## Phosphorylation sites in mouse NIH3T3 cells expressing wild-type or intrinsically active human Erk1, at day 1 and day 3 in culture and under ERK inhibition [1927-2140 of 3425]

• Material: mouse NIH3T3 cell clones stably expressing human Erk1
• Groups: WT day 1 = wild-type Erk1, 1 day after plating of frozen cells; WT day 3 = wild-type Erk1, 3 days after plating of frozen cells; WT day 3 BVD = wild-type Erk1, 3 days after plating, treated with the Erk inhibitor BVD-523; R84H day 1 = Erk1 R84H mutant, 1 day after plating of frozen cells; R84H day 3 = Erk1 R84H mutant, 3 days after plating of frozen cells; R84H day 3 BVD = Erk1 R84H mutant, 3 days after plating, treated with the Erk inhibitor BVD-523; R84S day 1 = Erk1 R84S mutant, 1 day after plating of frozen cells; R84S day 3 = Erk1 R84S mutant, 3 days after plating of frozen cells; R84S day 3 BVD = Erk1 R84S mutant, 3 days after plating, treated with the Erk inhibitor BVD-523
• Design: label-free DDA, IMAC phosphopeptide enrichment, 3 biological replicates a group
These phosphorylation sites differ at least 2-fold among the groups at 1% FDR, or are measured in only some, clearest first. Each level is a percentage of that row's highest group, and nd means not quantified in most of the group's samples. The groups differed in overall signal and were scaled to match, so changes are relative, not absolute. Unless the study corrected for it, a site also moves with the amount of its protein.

gene	site	accession	WT day 1	WT day 3	WT day 3 BVD	R84H day 1	R84H day 3	R84H day 3 BVD	R84S day 1	R84S day 3	R84S day 3 BVD
Runx1t1	T565	Q61909	41	76	100	38	41	62	35	53	68
Ctcfl	S325	A2APF3	27	26	100	58	52	nd	22	28	nd
Znf638	S1400	Q61464	100	52	24	nd	nd	nd	nd	nd	26
Phkb	S4	Q7TSH2	66	81	100	nd	54	81	53	30	65
Flnc	S2625	Q8VHX6	100	41	nd	nd	nd	19	nd	31	nd
Nemf	S738	Q8CCP0	29	50	30	21	69	100	33	43	68
Erbb2	T702	P70424	100	62	nd	43	22	nd	58	34	nd
Rab11fip5	S546	Q8R361	nd	nd	nd	nd	23	nd	nd	100	nd
Mast4	S1521	Q811L6	38	57	nd	100	nd	24	75	80	29
Nde1	S330	Q9CZA6	100	nd	nd	nd	nd	15	63	21	13
Mrtfb	S537	P59759	22	70	100	22	68	53	22	71	68
Rtn4	S109	Q99P72	100	32	31	99	50	59	80	72	42
Git1	S397	Q68FF6	34	39	50	37	98	99	45	51	100
Eif4b	S192	Q8BGD9	100	25	nd	61	27	27	nd	nd	43
Hsd17b4	S308	P51660	27	37	39	45	69	66	70	100	87
Kif2a	S139	P28740	95	34	nd	91	63	56	100	62	65
Abl1	S569	P00520	75	61	nd	95	nd	nd	100	33	nd
Simc1	S1122	E9Q6E9	96	26	24	nd	37	nd	100	39	nd
Arhgef25	S540	Q9CWR0	78	47	46	100	33	nd	99	39	29
Brd7	S289	O88665	79	35	36	64	64	34	100	63	46
Fermt2	S666	Q8CIB5	99	45	46	64	40	49	100	36	75
Ncor2	S152	Q9WU42	51	76	100	35	84	85	48	74	88
Rin1	Y35	Q921Q7	76	37	nd	100	nd	30	82	54	nd
Atrx	S854	Q61687	nd	nd	100	30	nd	nd	34	45	61
Sik2	S358	Q8CFH6	41	98	46	33	99	50	28	100	68
Ociad1	S193	Q9CRD0	100	26	27	79	33	nd	68	43	nd
Snw1	S224	Q9CSN1	51	46	93	52	96	100	43	50	98
Wnk1	S2367	P83741	68	91	nd	72	38	28	72	100	37
Phip	T1746	Q8VDD9	nd	77	100	nd	57	32	nd	nd	26
Arhgef7	S776	Q9ES28	38	100	63	44	63	32	35	71	44
Smarca4	S1597	Q3TKT4	34	27	54	nd	88	100	34	40	75
Septin7	S333	O55131	60	34	50	100	87	94	92	67	95
Ldlrap1	S14	Q8C142	85	nd	nd	78	nd	nd	100	22	nd
Heatr5a	S1647	Q5PRF0	36	29	nd	84	100	89	58	46	52
Arhgap31	S829	A6X8Z5	100	35	nd	62	41	30	58	43	38
Naca	T159	Q60817	29	49	61	nd	75	100	38	97	95
Ank2	S846	Q8C8R3	48	61	100	24	48	53	35	30	41
Bcar3	S284	Q9QZK2	56	100	44	nd	24	nd	68	nd	nd
Pkp4	S75	Q68FH0	87	46	56	100	32	31	87	52	44
Cit	S698	P49025	26	73	nd	nd	68	76	nd	74	100
Mef2a	S98	Q60929	33	75	72	nd	85	53	30	62	100
Elf1	S187	Q60775	32	50	59	47	91	100	38	50	80
Rif1	S2296	Q6PR54	100	22	nd	nd	nd	nd	74	nd	nd
Elovl5	S290	Q8BHI7	74	100	24	54	nd	23	49	46	23
Sh3pxd2a	S420	O89032	100	51	43	91	30	40	78	58	36
Map1b	S1307	P14873	52	65	89	32	57	65	47	70	100
Peak1	S901	Q69Z38	37	38	31	65	36	30	69	100	33
Hps5	S662	P59438	84	100	39	nd	nd	38	45	37	37
Cep170b	S882	Q80U49	42	63	61	43	82	nd	25	100	65
Flna	T2599	Q8BTM8	30	29	31	100	83	65	44	28	nd
Eif3a	S584	P23116	75	83	100	59	43	35	59	44	38
Nucks1	S113	Q80XU3	37	42	86	51	68	100	38	48	50
Washc2	S593	Q6PGL7	100	28	nd	90	36	48	91	39	48
Thrap3	T870	Q569Z6	95	26	nd	99	nd	nd	100	nd	nd
Dst	S3065	Q91ZU6	46	90	39	44	27	nd	43	100	nd
Fkbp15	S344	Q6P9Q6	53	100	74	63	45	34	51	59	34
Cdan1	T70	Q8CC12	92	32	nd	100	46	36	71	nd	43
Zc3hav1	S538	Q3UPF5	100	48	nd	100	48	48	87	68	30
Srrm2	S1576 and/or S1577	Q8BTI8	29	48	44	25	93	87	35	47	100
Ythdf2	S39	Q91YT7	84	47	nd	84	43	39	100	52	36
Tle3	S245	Q08122	28	36	57	35	92	100	34	45	82
Zzef1	S1475	Q5SSH7	45	92	100	42	82	85	38	42	73
Zc3hc1	S393	Q80YV2	94	79	46	92	65	46	100	81	75
Ankrd11	S1777	E9Q4F7	40	64	nd	100	nd	nd	66	87	nd
Plekhg3	S737	Q4VAC9	83	100	31	70	54	23	65	61	nd
Svil	S50	Q8K4L3	72	24	nd	59	nd	nd	100	nd	nd
Akap9	S2448	Q70FJ1	nd	100	76	nd	46	47	nd	46	42
Cdk13	S526	Q69ZA1	78	100	69	nd	27	30	75	64	25
Fam13b	S696	Q8K2H3	84	34	33	93	nd	nd	100	31	nd
Map2k2	S293	Q63932	100	40	nd	67	42	nd	100	nd	35
Rab9a	S179	Q9R0M6	45	65	100	nd	98	68	29	69	41
Iws1	S209	Q8C1D8	25	33	58	27	89	82	23	47	100
Tbc1d23	S466	Q8K0F1	nd	83	100	nd	72	28	nd	nd	40
Stau1	S299	Q9Z108	100	25	nd	66	nd	34	61	57	41
Kctd4	S20	Q9D7X1	nd	nd	nd	28	82	100	25	24	45
Rpl17	S5	Q9CPR4	nd	nd	92	nd	100	92	nd	17	nd
Vcp	S702	Q01853	91	57	nd	100	40	26	52	46	36
Nes	S1565	Q6P5H2	100	62	49	43	71	30	88	92	62
Sptan1	S1217	P16546	55	75	100	37	70	86	45	55	64
Sipa1l1	S161	Q8C0T5	nd	nd	nd	nd	nd	32	nd	100	29
Srrm2	S1315	Q8BTI8	62	27	33	90	50	58	100	49	68
Prkd1	S403	Q62101	33	55	78	56	76	100	36	60	71
Rnf169	S390	E9Q7F2	52	37	43	100	36	41	79	42	33
Cdca2	S712	Q14B71	100	nd	nd	nd	27	nd	83	nd	38
Znf131	S231	Q8K3J5	83	58	49	100	64	29	81	70	53
Bcar3	S312	Q9QZK2	86	100	nd	56	23	nd	46	nd	nd
Tjp2	S378 and/or S380	Q9Z0U1	nd	nd	34	nd	12	100	nd	20	76
Exoc1	S501	Q8R3S6	100	nd	51	76	nd	28	64	nd	nd
Surf6	S97	P70279	93	62	46	80	50	49	100	61	41
Cttnbp2nl	S540	Q99LJ0	85	nd	nd	71	nd	nd	100	26	nd
Nap1l4	S125	Q78ZA7	32	40	51	40	69	100	33	48	68
Cenpc	S612	P49452	72	nd	nd	100	48	31	100	48	33
Sec16a	S1342	E9QAT4	52	92	47	99	41	44	57	100	34
Sbf1	T1137	Q6ZPE2	74	66	100	54	28	37	71	48	47
Rab11fip1	S358	Q9D620	87	100	58	53	45	32	54	66	34
Ppp2r5c	S497	Q60996	79	80	nd	100	nd	29	nd	84	31
Tjap1	S452	Q9DCD5	77	63	nd	85	nd	29	100	26	17
Rnf169	S234	E9Q7F2	60	34	48	100	60	52	66	42	59
Lrba	S1000	Q9ESE1	26	65	55	28	67	89	30	79	100
Slc38a1	S52	Q8K2P7	79	100	65	40	40	29	27	62	30
Kif20b	S1710	Q80WE4	nd	nd	nd	nd	45	25	nd	100	nd
Gemin5	S1414	Q8BX17	54	87	75	24	33	87	29	37	100
Slbp	S182	P97440	69	38	41	100	58	54	82	77	88
Kif23	S904	E9Q5G3	79	41	25	94	39	31	100	64	50
Sowahc	S391	Q8C0J6	60	45	nd	87	46	37	100	100	40
Ttc28	S2102	Q80XJ3	81	nd	nd	100	nd	nd	70	32	nd
Mphosph8	S379	Q3TYA6	76	nd	nd	67	38	26	100	nd	nd
E2f8	S416	Q58FA4	nd	62	nd	nd	38	35	100	54	24
Mavs	S152	Q8VCF0	54	100	89	32	39	32	51	51	38
Slc6a6	S21	O35316	91	29	30	86	51	55	100	72	53
Eef2k	S469	O08796	49	89	100	31	56	56	24	28	61
Nectin2	T401	P32507	51	29	nd	80	100	100	67	73	56
Sdcbp	S6	O08992	30	39	84	41	95	97	36	72	100
Cavin2	S293	Q63918	100	50	49	58	35	31	85	53	37
Hs1bp3	S3	Q3TC93	87	43	51	100	44	50	85	37	47
Dpysl2	S540	O08553	nd	nd	nd	100	27	nd	nd	61	nd
Hdac5	S600	Q9Z2V6	nd	53	100	nd	98	83	25	nd	77
Incenp	S211	Q9WU62	nd	nd	nd	nd	30	nd	100	50	26
Cdc42ep1	S205	Q91W92	91	nd	36	100	41	nd	92	40	31
Hdgfl2	S417	Q3UMU9	100	nd	31	nd	nd	23	85	46	nd
Ppp6r2	S670	Q8R3Q2	96	100	60	51	44	38	70	56	41
Prune2	S1876	Q52KR3	89	100	64	43	36	29	71	54	41
Ap2m1	T156	P84091	58	69	48	100	30	36	69	59	31
Hjurp	S463	Q6PG16	100	28	nd	98	43	nd	98	53	nd
Foxo1	S284	Q9R1E0	76	100	72	41	30	27	39	31	29
Kti12	S215	Q9D1R2	93	nd	nd	100	38	37	90	54	nd
Lzts2	S572	Q91YU6	37	75	88	49	76	100	48	77	92
Anln	S512	Q8K298	100	26	nd	67	45	53	87	68	77
Rpap2	S217	Q8VC34	37	45	94	28	73	100	43	62	70
Zw10	S438	O54692	46	78	100	47	80	81	40	64	85
Kifc1	S492	Q9QWT9	100	40	59	99	63	50	98	56	58
Poldip3	S368	Q8BG81	89	26	nd	75	nd	nd	100	36	nd
Smarcd2	T217	Q99JR8	46	26	nd	100	35	27	nd	nd	nd
Slc38a1	S56	Q8K2P7	97	100	55	47	51	27	49	64	35
Adnp	S708	Q9Z103	90	45	nd	100	nd	nd	86	42	nd
Ska3	S154	Q8C263	96	nd	26	75	54	nd	100	86	35
Pgam1	S14	Q9DBJ1	37	51	72	64	91	89	59	62	100
Tlk1	S22	Q8C0V0	88	59	43	100	47	35	82	63	32
Tsc2	S1365	Q61037	34	49	100	nd	nd	77	27	81	76
Usp10	S208	P52479	nd	nd	32	nd	29	100	nd	13	54
Pabir1	S140	Q9DB52	67	40	nd	78	nd	nd	100	59	nd
Bclaf1	T305	Q8K019	87	28	29	94	32	nd	100	nd	42
Ercc6l	S998	Q8BHK9	27	55	nd	nd	100	31	nd	72	48
Nfat5	S560	Q9WV30	52	38	23	100	56	37	74	nd	nd
Znf106	S881	O88466	82	100	nd	74	nd	29	69	80	31
Zdhhc5	S425	Q8VDZ4	100	57	nd	57	nd	25	95	nd	nd
Tut1	S655	Q8R3F9	100	41	31	92	57	45	76	57	47
Lrrc41	S155	Q8K1C9	73	nd	nd	65	nd	nd	100	29	29
Pard3	S1312	Q99NH2	75	52	nd	100	24	23	70	32	nd
Mcm6	S13	P97311	54	35	nd	100	47	41	89	55	50
Pttg1	S162	Q9CQJ7	100	41	42	94	43	36	79	66	69
Tcof1	S456	O08784	100	nd	nd	nd	nd	nd	74	nd	28
Larp1	T1048	Q6ZQ58	100	nd	nd	61	nd	26	nd	nd	28
Ehbp1l1	T448	Q99MS7	77	30	34	100	54	76	92	53	49
Rybp	S214 and/or T215	Q8CCI5	36	64	91	38	92	86	53	66	100
Ccdc6	S233	D3YZP9	97	80	53	65	71	43	71	100	45
Git2	S396	Q9JLQ2	42	52	58	29	86	96	47	48	100
Cert1	S373	Q9EQG9	67	100	39	74	51	37	58	80	47
Bag3	T291	Q9JLV1	80	nd	nd	100	nd	nd	86	24	nd
Timm8a1	S96	Q9WVA2	nd	nd	nd	33	68	60	nd	nd	100
Dync1li2	S443	Q6PDL0	nd	38	nd	nd	23	nd	100	32	nd
Pard3	S728	Q99NH2	77	39	48	95	100	100	83	58	86
Wdr12	S10	Q9JJA4	100	68	nd	nd	34	nd	nd	nd	24
Tgoln1	S230	Q62313	100	66	93	58	33	27	61	34	31
Pts	S18	Q9R1Z7	59	70	100	nd	nd	45	33	33	51
Phldb1	S419	Q6PDH0	nd	27	nd	nd	nd	nd	100	nd	nd
Map1a	T2031	Q9QYR6	67	100	nd	nd	63	nd	nd	nd	30
Vps51	S18	Q3UVL4	84	74	98	39	nd	100	43	71	99
Dync1i2	T154	O88487	54	100	55	77	79	30	44	62	35
Hspb8	S87	Q9JK92	60	100	39	38	53	39	75	79	65
Plxnb2	S1248	B2RXS4	44	42	nd	62	nd	27	61	100	nd
Atg2b	S379	Q80XK6	85	100	51	65	31	nd	54	59	nd
Rps6	S240	P62754	83	88	47	84	40	28	71	100	34
Atrx	S590	Q61687	93	29	nd	100	51	55	95	63	55
Camsap2	S1120	Q8C1B1	35	49	51	68	95	100	44	69	63
Ncor1	S1481	Q60974	61	61	29	100	49	34	71	58	37
Tsc2	S1130	Q61037	nd	97	nd	100	nd	25	nd	nd	nd
Nav1	S380	Q8CH77	nd	45	nd	nd	nd	nd	28	100	nd
Dtl	T701	Q3TLR7	67	nd	nd	70	nd	35	100	30	50
Pcyt1a	S331	P49586	49	100	69	43	90	100	44	53	86
Mrto4	S225	Q9D0I8	nd	21	nd	nd	100	nd	nd	nd	63
Foxk1	S431	P42128	86	100	69	90	44	44	72	78	41
Osbp	S238	Q3B7Z2	65	56	100	57	83	98	41	66	80
Rtcb	S208	Q99LF4	95	43	49	100	50	60	98	34	70
Zc2hc1a	S222	Q8BJH1	nd	36	36	nd	33	40	100	nd	51
Usp24	Y913	B1AY13	35	59	85	47	67	73	41	67	100
Lima1	S467	Q9ERG0	100	76	31	92	26	61	73	24	23
Nfix	S301	P70257	83	98	50	95	52	43	100	56	38
Kdm1a	S132	Q6ZQ88	29	47	32	26	62	52	40	50	100
Bag3	S404	Q9JLV1	100	62	49	77	34	43	83	53	47
Cdc42bpa	S1708	Q3UU96	54	39	100	31	71	91	nd	37	59
Tgfb1i1	S186	Q62219	76	39	58	72	43	45	100	35	40
Tns2	S1087	Q8CGB6	64	100	82	27	53	63	52	63	61
Specc1l	S833	Q2KN98	58	100	79	68	57	34	60	nd	41
Mapk1	T188	P63085	nd	100	nd	nd	44	nd	nd	nd	33
Smarca2	S1499 and/or S1503	Q6DIC0	40	74	24	nd	54	100	33	74	96
Rab12	S15	P35283	49	56	41	nd	30	25	100	57	25
Vamp8	T54	O70404	55	100	34	35	59	38	37	66	24
Srrm2	S1194	Q8BTI8	43	42	62	42	100	79	49	54	89
Ralgapa1	S796	Q6GYP7	56	64	96	48	89	100	31	85	75
Phldb1	S463	Q6PDH0	83	30	nd	100	nd	nd	84	nd	nd
Flnc	T2413	Q8VHX6	100	nd	nd	40	nd	nd	49	nd	29
Epn2	S192	Q8CHU3	95	51	93	43	85	100	30	76	83
Mindy1	S103	Q76LS9	68	38	26	89	58	29	100	53	25
Pgam5	S79	Q8BX10	61	68	65	61	92	85	34	100	89
Ncam1	S774	P13595	100	nd	nd	30	nd	25	70	24	nd
Rab11fip2	S277	G3XA57	94	95	nd	100	29	37	79	85	nd
Hnrnpm	S452	Q9D0E1	42	61	35	68	68	82	49	100	61
Znf592	S39	Q8BHZ4	80	35	52	100	61	58	98	90	68
Oxr1	S204	Q4KMM3	39	100	65	34	nd	60	32	61	66
Ankrd55	S474	Q8BLD6	41	33	36	90	nd	100	70	60	83
Tex2	S733	Q6ZPJ0	100	80	41	78	60	47	82	82	30
Ptpn12	S632	P35831	99	31	50	nd	nd	42	100	44	63
Pxn	S258	Q8VI36	34	66	100	38	34	36	30	40	41